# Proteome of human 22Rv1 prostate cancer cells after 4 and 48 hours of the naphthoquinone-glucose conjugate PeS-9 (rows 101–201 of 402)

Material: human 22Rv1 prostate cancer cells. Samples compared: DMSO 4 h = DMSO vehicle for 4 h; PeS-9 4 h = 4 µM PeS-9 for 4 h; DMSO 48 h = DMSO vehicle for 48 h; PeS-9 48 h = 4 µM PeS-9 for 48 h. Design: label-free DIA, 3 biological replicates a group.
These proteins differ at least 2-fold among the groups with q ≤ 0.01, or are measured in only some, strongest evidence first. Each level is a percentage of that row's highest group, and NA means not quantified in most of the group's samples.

gene,accession,DMSO 4 h,PeS-9 4 h,DMSO 48 h,PeS-9 48 h
WIZ,O95785,73,63,100,38
CHCHD5,Q9BSY4,76,75,100,30
HS1BP3,Q53T59,33,27,31,100
HDHD5,Q9BXW7,81,100,65,42
PATL1,Q86TB9,100,62,90,39
SCYL2,Q6P3W7,100,28,NA,26
PLEKHA7,Q6IQ23,66,53,100,36
TSFM,P43897,78,77,100,46
CCT4,P50991,45,43,45,100
CPE,P16870,98,100,83,41
ZMYM3,Q14202,72,66,100,35
YWHAG,P61981,59,74,38,100
NCAPH,Q15003,97,73,100,42
PSMD14,O00487,60,79,38,100
TFAP4,Q01664,87,87,100,39
MPZL1,O95297,91,58,100,42
DSG2,Q14126,63,60,100,44
MRPL19,P49406,97,97,100,43
KIF22,Q14807,88,85,100,42
DHFR,P00374,100,70,68,44
RPA2,P15927,78,85,36,100
MRPS21,P82921,93,97,100,43
NDUFB1,O75438,86,71,100,40
CDK4,P11802,100,77,71,40
PKN2,Q16513,100,56,73,32
BCAM,P50895,85,71,100,43
PSMB4,P28070,65,80,40,100
WDR70,Q9NW82,100,74,90,41
ALDH1L2,Q3SY69,84,100,80,39
MRPL55,Q7Z7F7,79,86,100,44
PPIL2,Q13356,92,73,100,41
NDUFA2,O43678,75,68,100,46
TPX2,Q9ULW0,81,100,89,42
CMC2,Q9NRP2,93,78,100,45
MKI67,P46013,76,80,100,43
ACTA2/ACTG2,P62736,51,91,31,100
GMFB,P60983,33,57,NA,100
RPS9,P46781,60,80,37,100
VWA8,A3KMH1,84,89,100,39
ANLN,Q9NQW6,100,98,76,42
MLPH,Q9BV36,95,76,100,43
ESRP2,Q9H6T0,100,70,76,42
RIF1,Q5UIP0,79,68,100,39
MIPEP,Q99797,85,83,100,42
PKP3,Q9Y446,90,73,100,49
TPT1,P13693,56,55,42,100
CDKN2AIPNL,Q96HQ2,100,77,87,43
PTPN6,P29350,100,NA,NA,28
FASTKD5,Q7L8L6,91,85,100,47
MYH9,P35579,52,70,49,100
ATPAF1,Q5TC12,66,72,100,48
HPDL,Q96IR7,93,84,100,38
CREB3L4,Q8TEY5,94,37,100,NA
BOLA1,Q9Y3E2,83,67,100,42
METTL15,A6NJ78,50,58,100,31
SNAP29,O95721,100,83,99,43
KRT18,P05783,48,64,47,100
SERPINH1,P50454,47,72,58,100
PSMA3,P25788,81,88,44,100
RAB1A/RAB1B,P62820,59,94,44,100
RPL28,P46779,43,47,39,100
DDX28,Q9NUL7,93,70,100,43
C5orf24,Q7Z6I8,73,78,100,44
MYL12B/MYL12A,O14950,67,82,47,100
ASNS,P08243,60,73,42,100
PEG10,Q86TG7,100,78,76,48
TSTD1,Q8NFU3,100,81,94,48
MLH1,P40692,100,69,73,30
CLIC1,O00299,60,66,48,100
ERGIC1,Q969X5,56,94,42,100
PSMD13,Q9UNM6,73,80,47,100
TNPO1,Q92973,58,63,48,100
BRD8,Q9H0E9,61,55,100,32
MCCC1,Q96RQ3,80,72,100,46
MORF4L2,Q15014,92,57,100,45
MRPS34,P82930,78,85,100,48
PHAX,Q9H814,100,83,88,49
COX6B1,P14854,70,78,100,49
MRPL53,Q96EL3,74,87,100,49
EIF4ENIF1,Q9NRA8,86,71,100,37
MRPL52,Q86TS9,80,91,100,46
WDR1,O75083,61,71,46,100
MRPL58,Q14197,71,79,100,46
MRPS2,Q9Y399,82,84,100,38
WIPF2,Q8TF74,100,59,83,41
LIMD1,Q9UGP4,100,53,99,41
PSMD6,Q15008,64,65,48,100
CKAP2,Q8WWK9,75,96,100,37
KRT7,P08729,49,60,100,72
CDC40,O60508,93,66,100,43
PPP1CC/PPP1CA/PPP1CB,P36873,96,100,47,85
PNP,P00491,40,55,37,100
TCP1,P17987,56,58,49,100
NUDT21,O43809,70,86,47,100
ANXA3,P12429,55,46,NA,100
SFN,P31947,57,61,49,100
AKR1C3,P42330,87,88,45,100
UNG,P13051,100,89,98,49
D2HGDH,Q8N465,69,58,100,38
PRDX2,P32119,60,72,48,100
CD59,P13987,44,62,44,100